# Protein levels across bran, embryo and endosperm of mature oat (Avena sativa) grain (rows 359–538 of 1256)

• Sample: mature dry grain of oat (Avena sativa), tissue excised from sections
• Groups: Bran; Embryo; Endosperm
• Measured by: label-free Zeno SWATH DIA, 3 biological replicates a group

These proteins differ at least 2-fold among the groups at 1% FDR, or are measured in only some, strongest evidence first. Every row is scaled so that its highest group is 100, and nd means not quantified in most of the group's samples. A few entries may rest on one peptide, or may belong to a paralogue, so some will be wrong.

TIM9 (Mitochondrial import inner membrane translocase subunit Tim9) [Q9XGX7] from Oryza sativa: Bran = 68, Embryo = 100, Endosperm = 18; LKR/SDH (Alpha-aminoadipic semialdehyde synthase) [Q9SMZ4] from Arabidopsis thaliana: Bran = 100, Embryo = 24, Endosperm = 49; At2g26230 (Uricase) [O04420] from Arabidopsis thaliana: Bran = 54, Embryo = 18, Endosperm = 100; MFPA (Glyoxysomal fatty acid beta-oxidation multifunctional protein MFP-a) [O49809] from Brassica napus: Bran = 100, Embryo = 93, Endosperm = 25; FIB1 (rRNA 2'-O-methyltransferase fibrillarin 1) [Q9FEF8] from Arabidopsis thaliana: Bran = 26, Embryo = 100, Endosperm = 21; S1FA2 (DNA-binding protein S1FA2) [Q7XLX6] from Oryza sativa: Bran = 100, Embryo = 15, Endosperm = 68; CSLF6 (Probable mixed-linked glucan synthase 6) [Q84UP7] from Oryza sativa: Bran = 84, Embryo = 15, Endosperm = 100; URH1 (Probable uridine nucleosidase 1) [Q6ZJ05] from Oryza sativa: Bran = 100, Embryo = 10, Endosperm = 83; APK3 (Adenylyl-sulfate kinase 3) [Q9SRW7] from Arabidopsis thaliana: Bran = 48, Embryo = 18, Endosperm = 100; MAP65-1 (65-kDa microtubule-associated protein 1) [Q9FLP0] from Arabidopsis thaliana: Bran = 21, Embryo = 100, Endosperm = nd; NOP2A (25S rRNA (cytosine-C(5))-methyltransferase NOP2A) [Q9FG73] from Arabidopsis thaliana: Bran = 41, Embryo = 100, Endosperm = 16; PDCB2 (PLASMODESMATA CALLOSE-BINDING PROTEIN 2) [Q9SD84] from Arabidopsis thaliana: Bran = 28, Embryo = 100, Endosperm = 13; RUBB (RuBisCO large subunit-binding protein subunit beta, chloroplastic) [P08927] from Pisum sativum: Bran = 54, Embryo = 26, Endosperm = 100; CYP73A4 (Trans-cinnamate 4-monooxygenase) [P48522] from Catharanthus roseus: Bran = 100, Embryo = 76, Endosperm = 15; AVESA.00001b.r3.6Ag0001020 (uncharacterized) [AVESA.00001b.r3.6Ag0001020.1]: Bran = 56, Embryo = 25, Endosperm = 100; AVESA.00001b.r3.1Ag0003411 (uncharacterized) [AVESA.00001b.r3.1Ag0003411.1]: Bran = 37, Embryo = 100, Endosperm = 9.
UGT29 (UDP-glucosyltransferase 29) [A0A0A6ZFY4] from Panax ginseng: Bran = 45, Embryo = 100, Endosperm = 19; Khsrp (Far upstream element-binding protein 2) [Q3U0V1] from Mus musculus: Bran = 35, Embryo = 100, Endosperm = 23; CEP1 (KDEL-tailed cysteine endopeptidase CEP1) [Q9FGR9] from Arabidopsis thaliana: Bran = 100, Embryo = 19, Endosperm = nd; AVESA.00001b.r3.1Ag0002043 (uncharacterized) [AVESA.00001b.r3.1Ag0002043.1]: Bran = 18, Embryo = 100, Endosperm = 15; FDH (3-ketoacyl-CoA synthase 10) [Q570B4] from Arabidopsis thaliana: Bran = 100, Embryo = 15, Endosperm = nd; TUBA1 (Tubulin alpha-1 chain) [P46259] from Pisum sativum: Bran = 26, Embryo = 81, Endosperm = 100; ACL1.1 (Acyl carrier protein 1, chloroplastic) [P02902] from Hordeum vulgare: Bran = 85, Embryo = 18, Endosperm = 100; BGLU22 (Beta-glucosidase 22) [Q60DX8] from Oryza sativa: Bran = 100, Embryo = 25, Endosperm = nd; yjbQ (UPF0047 protein YjbQ) [P0AF49] from Escherichia coli: Bran = 42, Embryo = 100, Endosperm = 22; AVESA.00001b.r3.3Dg0002059 (uncharacterized) [AVESA.00001b.r3.3Dg0002059.1]: Bran = 100, Embryo = 100, Endosperm = 21; LA1 (La protein 1) [Q93ZV7] from Arabidopsis thaliana: Bran = 39, Embryo = 100, Endosperm = 21; Os01g0926600 (Probable glucuronosyltransferase Os01g0926600) [Q8S1X8] from Oryza sativa: Bran = 75, Embryo = 20, Endosperm = 100; At1g72550 (Phenylalanine--tRNA ligase beta subunit, cytoplasmic) [Q9SGE9] from Arabidopsis thaliana: Bran = 70, Embryo = 26, Endosperm = 100; CYSZ (Citrate synthase, glyoxysomal) [P49299] from Cucurbita maxima: Bran = 83, Embryo = 100, Endosperm = 16; AVESA.00001b.r3.2Dg0002001 (uncharacterized) [AVESA.00001b.r3.2Dg0002001.1]: Bran = 40, Embryo = 26, Endosperm = 100; RPP3A (Large ribosomal subunit protein P3) [O24413] from Zea mays: Bran = 37, Embryo = 100, Endosperm = 27.
THI1-2 (Thiamine thiazole synthase 2, chloroplastic) [C5X2M4] from Sorghum bicolor: Bran = 78, Embryo = 20, Endosperm = 100; PAP1 (Probable inactive purple acid phosphatase 1) [Q9LMX4] from Arabidopsis thaliana: Bran = 90, Embryo = 21, Endosperm = 100; At3g03070 (NADH dehydrogenase [ubiquinone] iron-sulfur protein 6, mitochondrial) [Q9M9M6] from Arabidopsis thaliana: Bran = 69, Embryo = 100, Endosperm = 17; CAT1 (Catalase isozyme 1) [P55307] from Hordeum vulgare: Bran = 100, Embryo = 71, Endosperm = 17; ASPR (Phytepsin) [P42210] from Hordeum vulgare: Bran = 100, Embryo = 75, Endosperm = 27; AVESA.00001b.r3.2Cg0001960 (uncharacterized) [AVESA.00001b.r3.2Cg0001960.1]: Bran = 100, Embryo = 17, Endosperm = nd; OsI_020954 (Profilin LP04) [P83647] from Oryza sativa: Bran = 45, Embryo = 26, Endosperm = 100; BIPE3 (Luminal-binding protein 3) [O24581] from Zea mays: Bran = 70, Embryo = 28, Endosperm = 100; HMT-3 (Homocysteine S-methyltransferase 3) [Q9FUM8] from Zea mays: Bran = 61, Embryo = 22, Endosperm = 100; AVESA.00001b.r3.7Dg0000566 (uncharacterized) [AVESA.00001b.r3.7Dg0000566.1]: Bran = 64, Embryo = 20, Endosperm = 100; AVESA.00001b.r3.1Cg0000398 (uncharacterized) [AVESA.00001b.r3.1Cg0000398.1]: Bran = 65, Embryo = 23, Endosperm = 100; FIP1 (GEM-like protein 1) [Q9SE96] from Arabidopsis thaliana: Bran = 42, Embryo = 19, Endosperm = 100; SD16 (Receptor-like serine/threonine-protein kinase SD1-6) [Q9S972] from Arabidopsis thaliana: Bran = 43, Embryo = 100, Endosperm = 25; UTR3 (UDP-galactose/UDP-glucose transporter 3) [Q9M9S6] from Arabidopsis thaliana: Bran = 72, Embryo = 15, Endosperm = 100; ATPA (ATP synthase subunit alpha, mitochondrial) [P0C520] from Oryza sativa: Bran = 59, Embryo = 100, Endosperm = 25; At3g48460 (GDSL esterase/lipase At3g48460) [Q9STM6] from Arabidopsis thaliana: Bran = 100, Embryo = 12, Endosperm = nd.
pcp (Pyrrolidone-carboxylate peptidase) [O73944] from Pyrococcus furiosus: Bran = 51, Embryo = 20, Endosperm = 100; TIP1-1 (Aquaporin TIP1-1) [O64964] from Zea mays: Bran = 13, Embryo = 100, Endosperm = nd; ASNS (Asparagine synthetase [glutamine-hydrolyzing]) [P31752] from Asparagus officinalis: Bran = 54, Embryo = 100, Endosperm = 12; ADF2 (Actin-depolymerizing factor 2) [Q9AY76] from Oryza sativa: Bran = 37, Embryo = 21, Endosperm = 100; BGLU8 (Beta-glucosidase 8) [Q75I94] from Oryza sativa: Bran = 81, Embryo = 23, Endosperm = 100; FAP1 (Fatty-acid-binding protein 1) [Q9M1X2] from Arabidopsis thaliana: Bran = 46, Embryo = 24, Endosperm = 100; DMAS1-A (Deoxymugineic acid synthase 1-A) [W5DYE3] from Triticum aestivum: Bran = 49, Embryo = 23, Endosperm = 100; At2g33220 (NADH dehydrogenase [ubiquinone] 1 alpha subcomplex subunit 13-B) [O49313] from Arabidopsis thaliana: Bran = 42, Embryo = 100, Endosperm = 21; RGGA (RGG repeats nuclear RNA binding protein A) [O23523] from Arabidopsis thaliana: Bran = 36, Embryo = 100, Endosperm = 16; CBR2 (NADH-cytochrome b5 reductase-like protein) [P83291] from Arabidopsis thaliana: Bran = 58, Embryo = 100, Endosperm = 23; HSP70 (Stromal 70 kDa heat shock-related protein, chloroplastic) [Q02028] from Pisum sativum: Bran = 53, Embryo = 28, Endosperm = 100; ATG3 (Autophagy-related protein 3) [Q0WWQ1] from Arabidopsis thaliana: Bran = 49, Embryo = 22, Endosperm = 100; GLGL1 (Glucose-1-phosphate adenylyltransferase large subunit 1, chloroplastic/amyloplastic) [P30524] from Hordeum vulgare: Bran = 33, Embryo = 20, Endosperm = 100; GLDH2 (L-galactono-1,4-lactone dehydrogenase 2, mitochondrial) [Q2QXY1] from Oryza sativa: Bran = 74, Embryo = 100, Endosperm = 16; At3g13930 (Dihydrolipoyllysine-residue acetyltransferase component 2 of pyruvate dehydrogenase complex, mitochondrial) [Q8RWN9] from Arabidopsis thaliana: Bran = 89, Embryo = 100, Endosperm = 29; IPMSA (2-isopropylmalate synthase A) [O04973] from Solanum pennellii: Bran = 100, Embryo = 27, Endosperm = 79.
fmdA (Formamidase) [Q50228] from Methylophilus methylotrophus: Bran = 100, Embryo = 17, Endosperm = 33; CCL3 (Acetate--CoA ligase CCL3) [M4IS88] from Humulus lupulus: Bran = 100, Embryo = 89, Endosperm = 20; Os03g0800700 (Thioredoxin H2-2) [Q851R5] from Oryza sativa: Bran = 100, Embryo = 27, Endosperm = 74; PHOX1 (Protein PHOX1) [F4IRM4] from Arabidopsis thaliana: Bran = 100, Embryo = 21, Endosperm = 87; emc4 (ER membrane protein complex subunit 4) [Q6GR43] from Xenopus laevis: Bran = 54, Embryo = 100, Endosperm = 18; VTE1 (Probable tocopherol cyclase, chloroplastic) [Q6K7V6] from Oryza sativa: Bran = 93, Embryo = 22, Endosperm = 100; RAN1 (GTP-binding nuclear protein Ran-1) [P41916] from Arabidopsis thaliana: Bran = 100, Embryo = 18, Endosperm = 77; At3g27220 (Kelch repeat-containing protein At3g27220) [Q9LK31] from Arabidopsis thaliana: Bran = 13, Embryo = nd, Endosperm = 100; HIRL1 (Hypersensitive-induced response protein-like protein 1) [Q6L4S3] from Oryza sativa: Bran = 61, Embryo = 22, Endosperm = 100; vps13A (Intermembrane lipid transfer protein vps13A) [Q54LB8] from Dictyostelium discoideum: Bran = 69, Embryo = 100, Endosperm = 27; OsI_04666 (Stearoyl-[acyl-carrier-protein] 9-desaturase 1, chloroplastic) [B8A7A3] from Oryza sativa: Bran = 13, Embryo = 42, Endosperm = 100; NOP56 (Nucleolar protein 56) [Q95K50] from Macaca fascicularis: Bran = 36, Embryo = 100, Endosperm = 20; TCTP (Translationally-controlled tumor protein homolog) [Q9M5G3] from Hordeum vulgare: Bran = 60, Embryo = 29, Endosperm = 100; At1g15480 (Pentatricopeptide repeat-containing protein At1g15480, mitochondrial) [Q9XI21] from Arabidopsis thaliana: Bran = 34, Embryo = 100, Endosperm = 14; snu13 (NHP2-like protein 1) [Q5XH16] from Xenopus laevis: Bran = 31, Embryo = 100, Endosperm = 29; MBD9 (Methyl-CpG-binding domain-containing protein 9) [Q9SGH2] from Arabidopsis thaliana: Bran = 100, Embryo = 13, Endosperm = 73.
AO1 (Indole-3-acetaldehyde oxidase) [O23887] from Zea mays: Bran = 100, Embryo = 23, Endosperm = 72; GRPE (Protein GrpE {ECO:0000255) [GRPE_THEEB]: Bran = 70, Embryo = 29, Endosperm = 100; SP1L2 (Protein SPIRAL1-like 2) [Q9LE54] from Arabidopsis thaliana: Bran = 19, Embryo = 100, Endosperm = nd; RST1 (Protein RST1) [Q7XZF5] from Arabidopsis thaliana: Bran = 100, Embryo = 12, Endosperm = 88; Prep (Prolyl endopeptidase) [Q9QUR6] from Mus musculus: Bran = 60, Embryo = 30, Endosperm = 100; ptar1-b (Protein prenyltransferase alpha subunit repeat-containing protein 1-B) [A1L3L1] from Xenopus laevis: Bran = 100, Embryo = 97, Endosperm = 29; Os01g0760600 (Aspartate aminotransferase, cytoplasmic) [P37833] from Oryza sativa: Bran = 65, Embryo = 29, Endosperm = 100; MBS1 (Protein METHYLENE BLUE SENSITIVITY 1) [Q9M8S0] from Arabidopsis thaliana: Bran = 33, Embryo = 100, Endosperm = 8; FAAH (Fatty acid amide hydrolase) [Q01N44] from Oryza sativa: Bran = 100, Embryo = 27, Endosperm = 80; TRXH (Thioredoxin H1) [Q0D840] from Oryza sativa: Bran = 49, Embryo = 29, Endosperm = 100; LPD1 (Dihydrolipoyl dehydrogenase 1, chloroplastic) [A8MS68] from Arabidopsis thaliana: Bran = 55, Embryo = 30, Endosperm = 100; GDH2 (Glycine cleavage system H protein 2, mitochondrial) [O82179] from Arabidopsis thaliana: Bran = 89, Embryo = 100, Endosperm = 20; HSP26.2 (26.2 kDa heat shock protein, mitochondrial) [Q67X83] from Oryza sativa: Bran = 24, Embryo = 100, Endosperm = 22; ACL1.3 (Acyl carrier protein 3, chloroplastic) [P15543] from Hordeum vulgare: Bran = 60, Embryo = 31, Endosperm = 100; PMLN (Peamaclein) [P86888] from Prunus persica: Bran = 18, Embryo = 100, Endosperm = nd; 6-FEH (Fructan 6-exohydrolase) [Q2UXF7] from Triticum aestivum: Bran = 100, Embryo = 20, Endosperm = 90.
RFC2 (Replication factor C subunit 2) [Q9FXM3] from Oryza sativa: Bran = 43, Embryo = 100, Endosperm = 22; DIR1 (Dirigent protein 1) [Q9FIG6] from Arabidopsis thaliana: Bran = 17, Embryo = 100, Endosperm = nd; ATG18A (Autophagy-related protein 18a) [Q93VB2] from Arabidopsis thaliana: Bran = 57, Embryo = 22, Endosperm = 100; Os01g0917400 (Zinc finger CCCH domain-containing protein 12) [Q5JLB5] from Oryza sativa: Bran = 84, Embryo = 27, Endosperm = 100; MLP423 (MLP-like protein 423) [Q93VR4] from Arabidopsis thaliana: Bran = 9, Embryo = 100, Endosperm = 19; SWA1 (Protein SLOW WALKER 1) [O82266] from Arabidopsis thaliana: Bran = 28, Embryo = 100, Endosperm = 13; BALDH (Benzaldehyde dehydrogenase, mitochondrial) [C7A2A0] from Antirrhinum majus: Bran = 100, Embryo = 48, Endosperm = 28; AVESA.00001b.r3.6Cg0002985 (uncharacterized) [AVESA.00001b.r3.6Cg0002985.1]: Bran = 43, Embryo = 17, Endosperm = 100; ATPC (ATP synthase subunit gamma, mitochondrial) [P26360] from Ipomoea batatas: Bran = 57, Embryo = 100, Endosperm = 25; FAX3 (Protein FATTY ACID EXPORT 3, chloroplastic) [Q9ZVH7] from Arabidopsis thaliana: Bran = 81, Embryo = 100, Endosperm = 24; atpB (ATP synthase subunit beta, chloroplastic) [P62626] from Aegilops columnaris: Bran = 100, Embryo = 19, Endosperm = nd; CYP51 (Obtusifoliol 14-alpha demethylase) [P93846] from Sorghum bicolor: Bran = 27, Embryo = 23, Endosperm = 100; USP (UDP-sugar pyrophosphorylase) [A2YGP6] from Oryza sativa: Bran = 100, Embryo = 55, Endosperm = 22; YUC11 (Probable indole-3-pyruvate monooxygenase YUCCA11) [Q9LPL3] from Arabidopsis thaliana: Bran = 39, Embryo = 22, Endosperm = 100; At1g54220 (Dihydrolipoyllysine-residue acetyltransferase component 3 of pyruvate dehydrogenase complex, mitochondrial) [Q5M729] from Arabidopsis thaliana: Bran = 87, Embryo = 100, Endosperm = 24; MTP7 (Metal tolerance protein 7) [Q9LDU0] from Oryza sativa: Bran = 80, Embryo = 19, Endosperm = 100.
MAVI (Mavicyanin) [P80728] from Cucurbita pepo: Bran = 100, Embryo = 49, Endosperm = 22; RABA5D (Ras-related protein RABA5d) [Q9SIP0] from Arabidopsis thaliana: Bran = 58, Embryo = 100, Endosperm = 18; NOP5-2 (Probable nucleolar protein 5-2) [Q9MAB3] from Arabidopsis thaliana: Bran = 45, Embryo = 100, Endosperm = 19; At1g26690 (Transmembrane emp24 domain-containing protein p24delta9) [Q9LQY3] from Arabidopsis thaliana: Bran = 74, Embryo = 28, Endosperm = 100; At1g09580 (Transmembrane emp24 domain-containing protein p24delta3) [Q6IDL4] from Arabidopsis thaliana: Bran = 61, Embryo = 22, Endosperm = 100; At4g35850 (Pentatricopeptide repeat-containing protein At4g35850, mitochondrial) [Q8VYR5] from Arabidopsis thaliana: Bran = 25, Embryo = 100, Endosperm = 30; CPRD49 (GDSL esterase/lipase CPRD49) [Q9SRM5] from Arabidopsis thaliana: Bran = 64, Embryo = 27, Endosperm = 100; At5g13200 (GEM-like protein 5) [Q9LYV6] from Arabidopsis thaliana: Bran = 51, Embryo = 100, Endosperm = 26; ATPO (ATP synthase subunit O, mitochondrial) [P22778] from Ipomoea batatas: Bran = 57, Embryo = 100, Endosperm = 27; CPX (Oxygen-dependent coproporphyrinogen-III oxidase, chloroplastic) [Q42840] from Hordeum vulgare: Bran = 56, Embryo = 27, Endosperm = 100; UEV1C (Ubiquitin-conjugating enzyme E2 variant 1C) [Q9SJ44] from Arabidopsis thaliana: Bran = 30, Embryo = 34, Endosperm = 100; PP7 (Serine/threonine-protein phosphatase 7) [Q9FN02] from Arabidopsis thaliana: Bran = 86, Embryo = 19, Endosperm = 100; GAPN (NADP-dependent glyceraldehyde-3-phosphate dehydrogenase) [Q8LK61] from Triticum aestivum: Bran = 36, Embryo = 100, Endosperm = 19; DHNAT1 (1,4-dihydroxy-2-naphthoyl-CoA thioesterase 1) [Q9SX65] from Arabidopsis thaliana: Bran = 100, Embryo = 19, Endosperm = 67; LTPL1 (Non-specific lipid transfer protein-like 1) [Q6ASY2] from Oryza sativa: Bran = 90, Embryo = 100, Endosperm = 25; APF2 (Aspartyl protease family protein 2) [Q9LNJ3] from Arabidopsis thaliana: Bran = 28, Embryo = 100, Endosperm = nd.
PXG5 (Probable peroxygenase 5) [Q9CAB8] from Arabidopsis thaliana: Bran = 100, Embryo = 70, Endosperm = 20; SSI2 (Stearoyl-[acyl-carrier-protein] 9-desaturase 2, chloroplastic) [A2WYF4] from Oryza sativa: Bran = 100, Embryo = 30, Endosperm = 71; DDB_G0282109 (Putative phosphatidylglycerol/phosphatidylinositol transfer protein 2) [Q54SZ8] from Dictyostelium discoideum: Bran = 89, Embryo = 100, Endosperm = 31; AVESA.00001b.r3.7Ag0001589 (uncharacterized) [AVESA.00001b.r3.7Ag0001589.1]: Bran = 71, Embryo = 27, Endosperm = 100; TCTP (Translationally-controlled tumor protein homolog) [Q8LRM8] from Triticum aestivum: Bran = 55, Embryo = 27, Endosperm = 100; O1 (Protein OPAQUE1) [K7U9N8] from Zea mays: Bran = 100, Embryo = 20, Endosperm = 68; At1g62600 (Flavin-containing monooxygenase FMO GS-OX-like 4) [Q94BV5] from Arabidopsis thaliana: Bran = 69, Embryo = 22, Endosperm = 100; CML7 (Probable calcium-binding protein CML7) [Q84VG0] from Oryza sativa: Bran = 68, Embryo = 32, Endosperm = 100; AVESA.00001b.r3.3Cg0002179 (uncharacterized) [AVESA.00001b.r3.3Cg0002179.1]: Bran = 59, Embryo = 100, Endosperm = 12; AVESA.00001b.r3.1Cg0000048 (uncharacterized) [AVESA.00001b.r3.1Cg0000048.1]: Bran = 54, Embryo = 23, Endosperm = 100; DHBK (Putative 3,4-dihydroxy-2-butanone kinase) [O04059] from Solanum lycopersicum: Bran = 32, Embryo = 29, Endosperm = 100; HGV2 (Protein HGV2) [Q02508] from Halocynthia roretzi: Bran = 29, Embryo = 100, Endosperm = 37; UAM3 (UDP-arabinopyranose mutase 3) [Q6Z4G3] from Oryza sativa: Bran = 100, Embryo = 28, Endosperm = 40; At2g20360 (NADH dehydrogenase [ubiquinone] 1 alpha subcomplex subunit 9, mitochondrial) [Q9SK66] from Arabidopsis thaliana: Bran = 55, Embryo = 100, Endosperm = 23; Hspbp1 (Hsp70-binding protein 1) [Q99P31] from Mus musculus: Bran = 56, Embryo = 100, Endosperm = 23; Os01g0915200 (Cysteine proteinase inhibitor 4) [Q5N806] from Oryza sativa: Bran = 30, Embryo = 100, Endosperm = 14.
PAP27 (Probable inactive purple acid phosphatase 27) [Q5MAU8] from Arabidopsis thaliana: Bran = 59, Embryo = 15, Endosperm = 100; MDAR5 (Monodehydroascorbate reductase 5, chlorplastic) [Q84PW3] from Oryza sativa: Bran = 53, Embryo = 100, Endosperm = 16; RGLG3 (E3 ubiquitin-protein ligase RGLG3) [Q8RX26] from Arabidopsis thaliana: Bran = 46, Embryo = 25, Endosperm = 100; THIC1 [THIC1_ARATH]: Bran = 66, Embryo = 100, Endosperm = 31; DRT102 (DNA damage-repair/toleration protein DRT102) [Q05212] from Arabidopsis thaliana: Bran = 55, Embryo = 27, Endosperm = 100; NLP3 (Omega-amidase, chloroplastic) [Q8RUF8] from Arabidopsis thaliana: Bran = 100, Embryo = 32, Endosperm = 91; Smt1-1 (Cycloartenol-C-24-methyltransferase 1) [Q6ZIX2] from Oryza sativa: Bran = 52, Embryo = 19, Endosperm = 100; MFP (Peroxisomal fatty acid beta-oxidation multifunctional protein) [Q8W1L6] from Oryza sativa: Bran = 100, Embryo = 85, Endosperm = 28; At2g37990 (Ribosome biogenesis regulatory protein homolog) [Q9SH88] from Arabidopsis thaliana: Bran = 21, Embryo = 100, Endosperm = nd; AGLU (Alpha-glucosidase) [Q43763] from Hordeum vulgare: Bran = 100, Embryo = 84, Endosperm = 16; CLPB2 (Chaperone protein ClpB2, chloroplastic) [Q75GT3] from Oryza sativa: Bran = 56, Embryo = 32, Endosperm = 100; EFTS (Elongation factor Ts, mitochondrial) [Q6ZJS7] from Oryza sativa: Bran = 48, Embryo = 100, Endosperm = 19; SAPK10 (Serine/threonine-protein kinase SAPK10) [Q75H77] from Oryza sativa: Bran = 50, Embryo = 27, Endosperm = 100; UBC11 (Ubiquitin-conjugating enzyme E2 11) [P35134] from Arabidopsis thaliana: Bran = 46, Embryo = 31, Endosperm = 100; LOX1.1 (Linoleate 9S-lipoxygenase 1) [P29114] from Hordeum vulgare: Bran = 100, Embryo = 69, Endosperm = 21; Os12g0632700 (Malate dehydrogenase, glyoxysomal) [Q42972] from Oryza sativa: Bran = 100, Embryo = 79, Endosperm = 29.
ctps (CTP synthase) [Q54V77] from Dictyostelium discoideum: Bran = 100, Embryo = 22, Endosperm = 55; NERD (Zinc finger CCCH domain-containing protein 19) [Q9SIV5] from Arabidopsis thaliana: Bran = 59, Embryo = 100, Endosperm = 16; AVESA.00001b.r3.1Dg0003513 (uncharacterized) [AVESA.00001b.r3.1Dg0003513.1]: Bran = 80, Embryo = 24, Endosperm = 100; RER3 (Protein RETICULATA-RELATED 3, chloroplastic) [Q9C9Z2] from Arabidopsis thaliana: Bran = 58, Embryo = 100, Endosperm = 19; FTSZ2-1 (Cell division protein FtsZ homolog 2-1, chloroplastic) [O82533] from Arabidopsis thaliana: Bran = 45, Embryo = 23, Endosperm = 100; EXO84C (Exocyst complex component EXO84C) [Q9SY60] from Arabidopsis thaliana: Bran = 40, Embryo = 12, Endosperm = 100; CYTB5-D (Cytochrome B5 isoform D) [Q9ZWT2] from Arabidopsis thaliana: Bran = 100, Embryo = 15, Endosperm = 30; RhGT1 (Anthocyanidin 5,3-O-glucosyltransferase) [Q4R1I9] from Rosa hybrid: Bran = 58, Embryo = 30, Endosperm = 100; UGPA (UTP--glucose-1-phosphate uridylyltransferase) [Q43772] from Hordeum vulgare: Bran = 64, Embryo = 34, Endosperm = 100; stip1 (Stress-induced-phosphoprotein 1) [Q7ZWU1] from Xenopus laevis: Bran = 83, Embryo = 100, Endosperm = 21; CYP (Peptidyl-prolyl cis-trans isomerase) [P21568] from Solanum lycopersicum: Bran = 33, Embryo = 100, Endosperm = 86; SPT6 (Transcription elongation factor SPT6 homolog) [A8MS85] from Arabidopsis thaliana: Bran = 27, Embryo = 100, Endosperm = 21; MIRO1 (Mitochondrial Rho GTPase 1) [Q8RXF8] from Arabidopsis thaliana: Bran = 63, Embryo = 100, Endosperm = 32; Os05g0169000 (Thioredoxin H4-2) [Q0DKF1] from Oryza sativa: Bran = 62, Embryo = 25, Endosperm = 100; ATPA (ATP synthase subunit alpha, mitochondrial) [P12862] from Triticum aestivum: Bran = 73, Embryo = 100, Endosperm = 30; UGT84A24 (Gallate 1-beta-glucosyltransferase 84A24) [A0A193AU77] from Punica granatum: Bran = 100, Embryo = 17, Endosperm = nd.
AVESA.00001b.r3.5Ag0000454 (uncharacterized) [AVESA.00001b.r3.5Ag0000454.1]: Bran = 25, Embryo = 100, Endosperm = 23; SODA.4 (Superoxide dismutase [Mn] 3.1, mitochondrial) [P09233] from Zea mays: Bran = 79, Embryo = 100, Endosperm = 26; At5g47570 (NADH dehydrogenase [ubiquinone] 1 beta subcomplex subunit 8, mitochondrial) [Q9FGK0] from Arabidopsis thaliana: Bran = 26, Embryo = 100, Endosperm = nd; TAR2 (Tryptophan aminotransferase-related protein 2) [Q5VQG8] from Oryza sativa: Bran = 16, Embryo = nd, Endosperm = 100.